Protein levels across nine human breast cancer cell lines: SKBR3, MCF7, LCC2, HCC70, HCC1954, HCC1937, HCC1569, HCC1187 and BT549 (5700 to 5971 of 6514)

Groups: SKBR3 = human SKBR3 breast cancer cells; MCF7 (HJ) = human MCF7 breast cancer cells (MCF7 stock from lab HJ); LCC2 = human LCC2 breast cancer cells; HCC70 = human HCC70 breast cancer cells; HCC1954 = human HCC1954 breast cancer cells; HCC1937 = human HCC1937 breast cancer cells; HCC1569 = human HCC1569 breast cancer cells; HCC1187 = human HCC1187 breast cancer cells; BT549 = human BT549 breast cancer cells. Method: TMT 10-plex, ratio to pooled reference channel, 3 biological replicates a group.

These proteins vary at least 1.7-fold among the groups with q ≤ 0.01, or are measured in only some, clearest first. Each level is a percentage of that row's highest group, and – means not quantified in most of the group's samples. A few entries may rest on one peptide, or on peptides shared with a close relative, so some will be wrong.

Gene name	Description	SKBR3	MCF7 (HJ)	LCC2	HCC70	HCC1954	HCC1937	HCC1569	HCC1187	BT549
C18orf21	UPF0711 protein C18orf21	67	69	66	64	64	51	100	80	79
NEK6	Serine/threonine-protein kinase Nek6	54	55	49	53	74	49	81	100	60
ETAA1	Ewing's tumor-associated antigen 1	61	70	74	69	62	75	100	83	47
MFSD4B	Sodium-dependent glucose transporter 1	93	100	100	50	98	86	46	53	94
KLHL25	Kelch-like protein 25	78	94	70	68	61	54	82	100	58
WDSUB1	WD repeat, SAM and U-box domain-containing protein 1	86	100	97	88	62	72	56	82	80
DHDDS	Dehydrodolichyl diphosphate synthase complex subunit DHDDS	63	53	56	49	70	61	63	61	100
CCDC43	Coiled-coil domain-containing protein 43	56	85	100	63	82	89	64	64	56
IL1R1	Interleukin-1 receptor type 1	44	44	27	91	50	35	71	47	100
FRG1	FSHD region gene 1	69	56	63	63	62	93	100	79	72
UBE2G2	Ubiquitin-conjugating enzyme E2 G2	56	54	48	55	100	67	72	57	63
TAX1BP3	Tax1-binding protein 3	58	67	52	70	70	78	63	62	100
DXO	Decapping and exoribonuclease protein	56	84	72	82	60	56	73	70	100
TSR3	18S rRNA aminocarboxypropyltransferase	68	69	100	80	88	91	80	54	66
CCDC127	Coiled-coil domain-containing protein 127	81	61	55	100	92	78	65	65	68
ABHD17C	Alpha/beta hydrolase domain-containing protein 17C	74	69	100	56	72	55	47	53	52
ZCCHC3	zinc finger, CCHC domain containing 3	67	67	67	56	51	85	76	100	62
RPUSD4	Pseudouridylate synthase RPUSD4, mitochondrial	100	55	66	60	73	91	83	94	82
RHOC	Rho-related GTP-binding protein RhoC	58	67	52	100	63	51	63	28	44
BMPR2	Bone morphogenetic protein receptor type-2	57	64	74	61	64	67	76	72	100
PEDS1	Plasmanylethanolamine desaturase 1	65	62	44	56	51	48	100	55	75
FANCA	Fanconi anemia group A protein	55	100	92	91	89	88	68	64	76
IRAK4	Interleukin-1 receptor-associated kinase 4	74	88	77	82	100	57	55	75	73
RRAGC	Ras-related GTP-binding protein C	49	49	39	67	52	59	69	83	100
PDF	Peptide deformylase, mitochondrial	55	97	88	68	85	100	61	55	80
YIPF5	Protein YIPF5	55	66	67	76	75	79	76	70	100
SH2D3A	SH2 domain-containing protein 3A	72	61	63	94	100	94	65	62	51
COQ3	Ubiquinone biosynthesis O-methyltransferase, mitochondrial	100	84	96	77	64	58	79	75	54
TAF9B	TAF9B RNA polymerase II, TATA box binding protein (TBP)-associated factor, 31kDa	58	80	68	68	71	56	100	69	43
TSR2	Pre-rRNA-processing protein TSR2 homolog	55	64	100	59	91	66	74	79	76
BRAF	Serine/threonine-protein kinase B-raf	82	72	56	83	70	70	100	71	62
CUL9	Cullin-9	62	79	78	89	53	78	100	58	59
SFT2D3	Vesicle transport protein SFT2C	69	100	66	90	78	95	72	80	47
PTK6	Protein-tyrosine kinase 6	100	51	50	88	38	90	42	42	34
TEAD2	Transcriptional enhancer factor TEF-4	38	55	45	75	61	55	73	100	57
NAGPA	N-acetylglucosamine-1-phosphodiester alpha-N-acetylglucosaminidase	75	61	75	82	62	64	75	46	100
USP33	Ubiquitin carboxyl-terminal hydrolase 33	74	53	57	78	72	66	54	73	100
TNKS	Poly [ADP-ribose] polymerase tankyrase-1	83	69	77	46	62	68	74	100	80
CHAF1B	Chromatin assembly factor 1 subunit B	73	62	74	57	100	75	88	78	82
BRMS1	Breast cancer metastasis-suppressor 1	63	99	64	76	52	68	100	95	67
GNPDA2	Glucosamine-6-phosphate deaminase 2	60	57	55	61	55	56	54	79	100
ATPAF2	ATP synthase mitochondrial F1 complex assembly factor 2	63	100	78	72	63	78	70	55	59
UBP1	Upstream-binding protein 1	100	61	53	52	60	56	76	63	66
CHPF	Chondroitin sulfate synthase 2	50	55	54	55	59	59	100	50	65
ZNF407	Zinc finger protein 407	70	80	77	66	66	49	100	70	73
PYURF	Protein preY, mitochondrial	100	78	83	82	70	88	77	66	56
PLSCR3	Phospholipid scramblase 3	60	60	57	53	66	55	67	66	100
ARSD	Arylsulfatase D	56	100	47	78	51	54	54	56	57
POMT1	Protein O-mannosyl-transferase 1	70	100	58	57	53	59	59	66	79
MAGI1	Membrane-associated guanylate kinase, WW and PDZ domain-containing protein 1	63	81	63	72	74	100	78	82	54
MRPS16	Small ribosomal subunit protein bS16m	100	66	65	56	69	70	70	66	73
CTBP1	C-terminal-binding protein 1	63	77	53	69	65	52	77	100	82
MARVELD2	MARVEL domain-containing protein 2	61	100	90	79	77	89	56	74	55
TTLL4	Tubulin monoglutamylase TTLL4	56	26	78	57	100	49	56	52	42
RPS27L	Ribosomal protein eS27-like	63	100	67	57	52	58	61	57	69
TM7SF3	Transmembrane 7 superfamily member 3	54	52	62	81	51	68	55	62	100
ORC6	Origin recognition complex subunit 6	62	59	77	57	100	85	79	75	63
PGAP1	GPI inositol-deacylase	84	57	75	90	45	52	100	53	68
PSMD9	26S proteasome non-ATPase regulatory subunit 9	56	100	78	61	71	68	65	72	70
ALPK1	Alpha-protein kinase 1	71	63	53	81	60	72	100	64	46
ARHGAP17	Rho GTPase-activating protein 17	73	68	58	79	55	56	71	100	90
SEPHS2	Selenide, water dikinase 2	72	100	70	75	67	68	65	60	53
RAB21	Ras-related protein Rab-21	91	100	90	75	64	73	67	55	76
ZDHHC14	Palmitoyltransferase ZDHHC14	48	37	40	50	91	66	41	76	100
CHMP4A	Charged multivesicular body protein 4a	99	100	88	52	57	72	52	73	72
ZNF511	Zinc finger protein 511	99	95	100	87	68	98	98	67	54
SYNE4	Nesprin-4	82	51	66	79	85	61	100	46	39
FBXO21	F-box only protein 21	55	100	99	56	63	65	61	74	56
TENT4A	Terminal nucleotidyltransferase 4A	61	52	57	100	83	92	82	81	88
SAC3D1	SAC3 domain containing 1	66	64	68	61	74	100	50	99	79
USP43	Ubiquitin carboxyl-terminal hydrolase 43	85	69	60	68	100	89	51	52	44
ZFAND2B	AN1-type zinc finger protein 2B	51	69	59	100	46	48	94	47	62
RAB5IF	GEL complex subunit OPTI	91	62	69	100	66	85	57	70	89
C8orf82	UPF0598 protein C8orf82	81	79	64	73	55	95	100	82	67
TSEN2	tRNA-splicing endonuclease subunit Sen2	74	76	100	60	97	98	80	55	69
ZNF276	Zinc finger protein 276	46	79	79	100	72	88	74	52	58
BRAT1	Integrator complex assembly factor BRAT1	91	91	82	61	72	68	57	100	78
FURIN	Furin	82	48	63	66	64	54	100	88	56
DPH6	Diphthine--ammonia ligase	62	91	85	65	90	100	65	50	59
FUNDC1	FUN14 domain-containing protein 1	73	72	52	48	100	56	74	47	100
RANBP17	Ran-binding protein 17	100	86	88	59	46	58	60	44	59
YIF1B	Protein YIF1B	47	53	58	62	67	57	58	60	100
ATP6V0C	V-type proton ATPase 16 kDa proteolipid subunit c	70	78	51	100	54	78	45	89	87
TMEM243	Transmembrane protein 243	78	100	84	83	70	50	75	62	65
SLC39A7	Zinc transporter SLC39A7	63	52	69	73	100	69	89	72	93
GPN3	GPN-loop GTPase 3	66	55	100	55	66	63	88	56	55
TESMIN	Tesmin	41	100	82	60	45	79	73	54	51
RFX7	DNA-binding protein RFX7	60	75	100	59	56	53	74	61	70
XRCC2	DNA repair protein XRCC2	46	68	61	73	100	83	87	53	49
CBLC	E3 ubiquitin-protein ligase CBL-C	74	48	46	100	66	79	50	47	46
ZMIZ2	Zinc finger MIZ domain-containing protein 2	57	75	61	99	96	93	51	100	72
TECPR2	Tectonin beta-propeller repeat-containing protein 2	57	100	77	73	67	75	57	80	75
NHEJ1	Non-homologous end-joining factor 1	57	66	73	77	67	53	100	64	58
FGD3	FYVE, RhoGEF and PH domain-containing protein 3	100	69	76	52	78	99	58	63	46
FAM161A	Protein FAM161A	48	91	81	80	69	72	56	80	100
SFT2D2	Vesicle transport protein SFT2B	51	52	42	64	49	66	100	58	67
KAT6B	Histone acetyltransferase KAT6B	84	100	72	65	52	55	69	66	65
IFT22	Intraflagellar transport protein 22 homolog	81	100	95	73	74	69	82	50	85
ZBTB17	Zinc finger and BTB domain-containing protein 17	64	78	65	100	55	58	80	87	67
RNF8	E3 ubiquitin-protein ligase RNF8	56	60	84	55	85	67	80	100	86
SELENON	Selenoprotein N	55	67	50	86	57	59	100	70	77
PNPO	Pyridoxine-5'-phosphate oxidase	76	100	75	68	71	67	59	52	51
THG1L	Probable tRNA(His) guanylyltransferase	62	73	78	55	64	70	62	61	100
MITD1	MIT domain-containing protein 1	67	68	54	75	66	78	90	71	100
GET1	Guided entry of tail-anchored proteins factor 1	50	100	87	64	90	83	84	72	91
ID3	DNA-binding protein inhibitor ID-3	73	40	62	54	45	58	36	73	100
KICS2	KICSTOR subunit 2	100	72	98	90	63	57	80	73	77
MRPS18B	Small ribosomal subunit protein mS40	100	68	67	55	68	70	56	58	66
MAGEH1	Melanoma-associated antigen H1	30	56	65	31	55	42	33	100	44
PROSER1	Proline and serine-rich protein 1	67	71	99	62	79	67	63	100	56
ENPP5	Ectonucleotide pyrophosphatase/phosphodiesterase family member 5	51	54	91	100	56	70	43	42	46
SLC25A43	Solute carrier family 25 member 43	100	70	61	60	73	40	47	30	78
ITFG1	T-cell immunomodulatory protein	100	74	61	72	75	78	61	64	57
DPH7	Diphthine methyltransferase	53	95	100	49	64	64	55	68	58
MGAT5	Alpha-1,6-mannosylglycoprotein 6-beta-N-acetylglucosaminyltransferase A	70	100	97	57	65	58	76	60	65
KCNK1	Potassium channel subfamily K member 1	17	52	44	67	40	100	20	39	21
AKAP5	A-kinase anchor protein 5	38	95	98	100	54	60	51	89	94
C1RL	Complement C1r subcomponent-like protein	21	33	38	90	37	48	95	100	50
CHCHD10	Coiled-coil-helix-coiled-coil-helix domain-containing protein 10, mitochondrial	83	41	45	54	81	100	90	41	33
CDK2AP1	Cyclin-dependent kinase 2-associated protein 1	58	55	79	66	70	52	89	100	54
MOB3A	MOB kinase activator 3A	72	70	64	63	96	51	79	100	85
SERPINI1	Neuroserpin	100	51	54	65	47	75	81	90	83
ZMYM6	Zinc finger MYM-type protein 6	63	52	57	92	75	75	62	100	78
KIF5C	Kinesin heavy chain isoform 5C	42	100	82	52	78	60	57	83	82
ANKS3	Ankyrin repeat and SAM domain-containing protein 3	53	47	63	52	61	60	66	52	100
LYPLAL1	Lysophospholipase-like protein 1	84	76	88	71	66	100	58	76	55
KLF13	Krueppel-like factor 13	95	42	60	59	47	99	62	100	70
FAM50B	Protein FAM50B	67	67	48	95	48	62	100	88	65
SLC25A46	Mitochondrial outer membrane protein SLC25A46	77	72	76	65	100	55	70	67	96
PABIR2	PABIR family member 2	56	90	83	54	56	68	56	45	100
SNRK	SNF-related serine/threonine-protein kinase	74	49	55	56	100	73	68	86	65
GNPTG	N-acetylglucosamine-1-phosphotransferase subunit gamma	77	73	77	100	64	82	67	54	72
SMG5	Nonsense-mediated mRNA decay factor SMG5	58	65	61	72	79	100	81	74	65
ZNF777	Zinc finger protein 777	69	77	65	67	64	54	100	91	64
MCM9	DNA helicase MCM9	64	82	72	49	68	100	61	69	44
RNF34	E3 ubiquitin-protein ligase RNF34	56	100	89	55	83	78	64	75	98
PORCN	Protein-serine O-palmitoleoyltransferase porcupine	80	56	54	76	100	67	88	43	53
MEGF8	Multiple epidermal growth factor-like domains protein 8	67	57	51	98	63	70	72	100	68
USP53	Ubiquitin carboxyl-terminal hydrolase 53	65	44	55	48	75	53	47	55	100
IGFBP4	Insulin-like growth factor-binding protein 4	44	100	72	55	42	56	65	46	59
TOPORS	E3 ubiquitin-protein ligase Topors	55	57	62	100	64	84	57	70	87
ABHD5	1-acylglycerol-3-phosphate O-acyltransferase ABHD5	65	62	68	53	80	67	75	100	63
TGDS	dTDP-D-glucose 4,6-dehydratase	100	57	63	68	66	77	89	52	68
MRPL48	Large ribosomal subunit protein mL48	100	74	82	63	75	52	77	61	55
UBE2L3	Ubiquitin-conjugating enzyme E2 L3	67	67	70	64	100	66	71	59	57
RNFT1	E3 ubiquitin-protein ligase RNFT1	62	74	75	56	51	65	48	100	61
IPO13	Importin-13	86	62	58	78	66	63	78	100	74
NSUN6	tRNA (cytosine(72)-C(5))-methyltransferase NSUN6	81	74	85	81	60	69	48	100	72
KLF16	Krueppel-like factor 16	63	52	80	69	100	68	47	81	92
ZNF414	Zinc finger protein 414	58	61	61	100	57	73	83	100	65
CCDC117	Coiled-coil domain-containing protein 117	61	100	59	56	66	60	83	54	62
BNC2	Zinc finger protein basonuclin-2	23	24	20	28	37	35	32	23	100
RAB11A	Ras-related protein Rab-11A	67	85	71	84	100	79	56	64	65
PIGG	phosphatidylinositol glycan anchor biosynthesis, class G	64	100	73	65	67	65	54	57	75
UBE2E1	Ubiquitin-conjugating enzyme E2 E1	61	64	65	68	69	68	53	100	90
PNO1	RNA-binding protein PNO1	100	67	85	57	90	72	98	92	81
ZFYVE19	Abscission/NoCut checkpoint regulator	100	76	72	84	65	71	56	56	56
SFXN4	Sideroflexin-4	100	75	87	63	72	57	79	72	62
KCTD18	BTB/POZ domain-containing protein KCTD18	67	98	83	84	60	65	100	80	53
ZNF239	Zinc finger protein 239	16	40	100	22	29	37	66	47	54
CLK4	Dual specificity protein kinase CLK4	69	78	77	54	63	83	66	67	100
HMGXB3	HMG domain-containing protein 3	100	65	73	53	69	62	71	76	67
CABLES2	CDK5 and ABL1 enzyme substrate 2	58	86	60	68	51	59	60	100	46
ALKBH4	Alpha-ketoglutarate-dependent dioxygenase alkB homolog 4	86	92	100	74	62	57	73	88	66
KATNB1	Katanin p80 WD40 repeat-containing subunit B1	79	57	68	77	95	74	64	68	100
ZNF629	Zinc finger protein 629	80	78	75	100	56	83	98	80	77
PEX19	Peroxisomal biogenesis factor 19	89	67	100	88	97	58	80	88	57
CHTF8	Chromosome transmission fidelity protein 8 homolog	65	78	87	100	98	75	66	54	52
COX16	Cytochrome c oxidase assembly protein COX16 homolog, mitochondrial	78	100	83	68	77	70	55	64	63
METTL15	12S rRNA N(4)-cytidine methyltransferase METTL15	71	83	100	54	73	87	91	88	83
CASP9	Caspase-9	49	83	56	100	53	78	52	63	71
PDCL	Phosducin-like protein	47	100	71	61	65	47	50	67	57
RNF170	E3 ubiquitin-protein ligase RNF170	61	57	56	53	92	86	94	82	100
COA3	Cytochrome c oxidase assembly factor 3 homolog, mitochondrial	84	69	100	60	82	68	81	57	69
STK36	Serine/threonine-protein kinase 36	76	84	100	64	66	61	60	75	51
EPB41L4A	Band 4.1-like protein 4A	75	59	87	100	63	58	50	47	45
TAF8	Transcription initiation factor TFIID subunit 8	56	72	66	63	72	81	100	88	65
RALYL	RNA-binding Raly-like protein	65	67	72	96	59	67	100	53	45
HDDC2	5'-deoxynucleotidase HDDC2	95	100	82	61	57	61	61	69	69
ACTR1B	Beta-centractin	76	87	74	70	78	69	100	70	56
DGUOK	Deoxyguanosine kinase, mitochondrial	39	100	67	79	65	74	63	64	74
TRIQK	Triple QxxK/R motif-containing protein	51	100	62	63	57	49	60	43	60
SCNM1	Sodium channel modifier 1	56	62	55	69	54	52	53	100	52
DNAJB2	DnaJ homolog subfamily B member 2	87	82	61	95	88	70	100	61	57
MTFR1L	Mitochondrial fission regulator 1-like	56	62	49	87	47	50	70	100	80
TICAM1	TIR domain-containing adapter molecule 1	80	46	61	69	100	80	60	72	91
INPP5E	Phosphatidylinositol polyphosphate 5-phosphatase type IV	52	63	50	46	57	57	58	100	48
TIMMDC1	Complex I assembly factor TIMMDC1, mitochondrial	56	66	68	71	60	100	69	56	67
FAT2	Protocadherin Fat 2	38	36	30	39	34	34	37	100	38
DERL1	Derlin-1	96	69	78	57	100	53	82	28	55
RAPGEF1	Rap guanine nucleotide exchange factor 1	100	100	60	67	82	57	80	93	78
CYTH1	Cytohesin-1	57	58	60	56	63	59	100	91	58
FRA10AC1	Protein FRA10AC1	58	74	83	74	56	60	90	92	100
BBS4	BBSome complex member BBS4	88	72	89	62	60	70	100	55	84
TMUB1	Transmembrane and ubiquitin-like domain-containing protein 1	56	63	49	83	76	59	85	53	100
SOS2	Son of sevenless homolog 2	77	71	59	100	60	63	55	59	63
NUBPL	Iron-sulfur cluster transfer protein NUBPL	76	84	85	99	100	81	76	63	57
TLE1	Transducin-like enhancer protein 1	71	95	52	67	77	76	79	100	52
CDK14	Cyclin-dependent kinase 14	33	42	30	36	33	63	49	100	41
VIPR1	Vasoactive intestinal polypeptide receptor 1	100	39	38	37	37	39	33	35	33
WHRN	Whirlin	100	77	72	48	47	51	100	58	99
CREBZF	CREB/ATF bZIP transcription factor	53	100	47	32	52	63	49	34	50
GRB14	Growth factor receptor-bound protein 14	45	100	45	46	35	47	60	49	47
ARRB2	Beta-arrestin-2	100	70	70	56	76	57	62	77	91
TMPPE	Transmembrane protein with metallophosphoesterase domain	100	68	69	82	67	98	73	53	92
DYNC2I1	Cytoplasmic dynein 2 intermediate chain 1	73	63	63	62	56	59	100	55	66
SIAH1	E3 ubiquitin-protein ligase SIAH1	89	65	51	90	85	100	87	87	81
TIMM17A	Mitochondrial import inner membrane translocase subunit Tim17-A	100	50	59	64	88	83	75	74	82
KRCC1	Lysine-rich coiled-coil protein 1	60	86	60	100	67	59	76	59	49
GSKIP	GSK3B-interacting protein	68	92	100	62	78	76	51	70	51
OSBPL10	Oxysterol-binding protein-related protein 10	75	72	70	79	100	69	77	59	50
PAK6	Serine/threonine-protein kinase PAK 6	96	56	63	85	100	96	52	73	98
MTFR2	Mitochondrial fission regulator 2	79	68	79	70	66	83	71	54	100
TTC7A	Tetratricopeptide repeat protein 7A	80	69	67	100	96	94	56	65	65
PIP4K2B	phosphatidylinositol-5-phosphate 4-kinase, type II, beta	57	55	60	60	81	81	77	100	83
SLC35B3	Adenosine 3'-phospho 5'-phosphosulfate transporter 2	46	55	40	65	49	50	43	100	59
BCL7A	B-cell CLL/lymphoma 7 protein family member A	45	79	72	61	66	63	52	100	63
FAM200C	Protein FAM200C	52	73	78	81	70	100	67	88	64
ZCCHC4	rRNA N(6)-adenosine-methyltransferase ZCCHC4	75	73	98	80	82	100	72	46	83
MGAM	Maltase-glucoamylase	85	92	72	100	84	72	65	65	39
LIAS	Lipoyl synthase, mitochondrial	73	80	92	57	100	94	60	58	74
ANKRD10	Ankyrin repeat domain-containing protein 10	48	47	54	72	94	58	44	100	81
SLC31A1	High affinity copper uptake protein 1	100	61	55	75	63	77	55	61	79
C9orf40	Uncharacterized protein C9orf40	49	54	57	75	77	77	48	92	100
HSD3B7	3 beta-hydroxysteroid dehydrogenase type 7	62	76	58	100	43	55	49	58	72
ATP5MK	ATP synthase F(0) complex subunit k, mitochondrial	87	79	84	63	68	57	94	71	100
PRRG1	proline rich Gla (G-carboxyglutamic acid) 1	48	28	33	27	58	57	100	28	64
SNAPIN	SNARE-associated protein Snapin	57	88	100	68	71	59	56	86	65
NSA2	Ribosome biogenesis protein NSA2 homolog	100	78	80	57	89	92	80	72	84
ZNF398	Zinc finger protein 398	91	67	53	60	72	50	100	88	50
COX19	Cytochrome c oxidase assembly protein COX19	76	100	69	54	59	62	60	57	56
ELAC1	Zinc phosphodiesterase ELAC protein 1	40	44	38	54	54	43	58	100	56
PPP1R3B	Protein phosphatase 1 regulatory subunit 3B	59	47	57	41	51	40	52	100	38
TRHDE	Thyrotropin-releasing hormone-degrading ectoenzyme	100	17	21	16	19	16	30	14	19
OSGEPL1	tRNA N6-adenosine threonylcarbamoyltransferase, mitochondrial	100	67	73	62	65	73	91	57	60
SLC17A5	Sialin	42	46	56	63	57	60	48	90	100
ZNF384	Zinc finger protein 384	71	57	57	75	75	83	90	100	70
ECE2	Endothelin-converting enzyme 2	100	52	74	56	64	59	53	43	63
MAPK8IP3	C-Jun-amino-terminal kinase-interacting protein 3	40	54	57	76	55	100	89	57	60
LRRC42	Leucine-rich repeat-containing protein 42	57	60	54	90	69	76	63	100	74
KIF18B	Kinesin-like protein KIF18B	51	53	75	89	97	100	74	82	78
ZFP90	Zinc finger protein 90 homolog	51	89	63	100	62	79	82	92	93
MDM2	E3 ubiquitin-protein ligase Mdm2	84	100	96	52	52	71	45	56	62
IFT122	Intraflagellar transport protein 122 homolog	55	100	63	75	60	67	79	63	74
SLC35B1	Solute carrier family 35 member B1	44	100	58	57	48	51	54	49	45
FIBP	Acidic fibroblast growth factor intracellular-binding protein	90	96	94	86	57	75	79	100	74
RNF138	E3 ubiquitin-protein ligase RNF138	50	54	58	56	60	46	100	93	68
CPNE4	Copine-4	51	41	100	24	41	29	23	43	27
DYNC2I2	Cytoplasmic dynein 2 intermediate chain 2	62	92	100	63	62	76	49	51	85
METTL9	Protein-L-histidine N-pros-methyltransferase	57	71	65	81	63	70	75	100	81
PRIMPOL	DNA-directed primase/polymerase protein	46	49	67	65	64	100	77	77	85
NRBF2	Nuclear receptor-binding factor 2	76	56	66	73	71	65	74	88	100
ZNF525	Zinc finger protein 525	73	81	75	89	45	100	69	72	57
ELK4	ETS domain-containing protein Elk-4	70	99	82	95	68	66	100	52	53
SNTA1	Alpha-1-syntrophin	95	57	53	100	71	96	87	91	82
MTMR4	Phosphatidylinositol-3,5-bisphosphate 3-phosphatase MTMR4	57	85	100	55	65	65	59	67	80
UFSP2	Ufm1-specific protease 2	92	56	71	82	78	92	100	73	78
AMPD3	AMP deaminase 3	39	51	37	63	63	100	44	54	49
TBC1D12	TBC1 domain family member 12	76	80	84	60	83	55	100	78	92
BSCL2	Seipin	67	100	46	96	48	54	85	76	71
TRPV4	Transient receptor potential cation channel subfamily V member 4	21	34	19	18	17	47	100	30	20
IPO8	Importin-8	56	66	76	64	58	88	63	82	100
PRPF18	Pre-mRNA-splicing factor 18	42	62	50	71	62	59	65	100	57
PIP5K1C	Phosphatidylinositol 4-phosphate 5-kinase type-1 gamma	60	53	54	71	78	66	74	100	78
USP12	Ubiquitin carboxyl-terminal hydrolase 12	80	64	75	66	67	55	52	74	100
LPIN2	Phosphatidate phosphatase LPIN2	83	100	53	60	60	62	86	67	66
KIAA1671	Uncharacterized protein KIAA1671	53	53	51	98	100	94	57	59	55
CARD8	Caspase recruitment domain-containing protein 8	37	74	100	47	62	58	62	69	66
RNF121	E3 ubiquitin ligase RNF121	65	96	70	66	73	100	49	95	71
BTN3A3	Butyrophilin subfamily 3 member A3	41	30	29	63	25	38	25	100	38
ABTB2	Ankyrin repeat and BTB/POZ domain-containing protein 2	100	47	62	53	75	55	75	83	85
H1-6	Histone H1t	90	100	74	53	55	59	57	55	46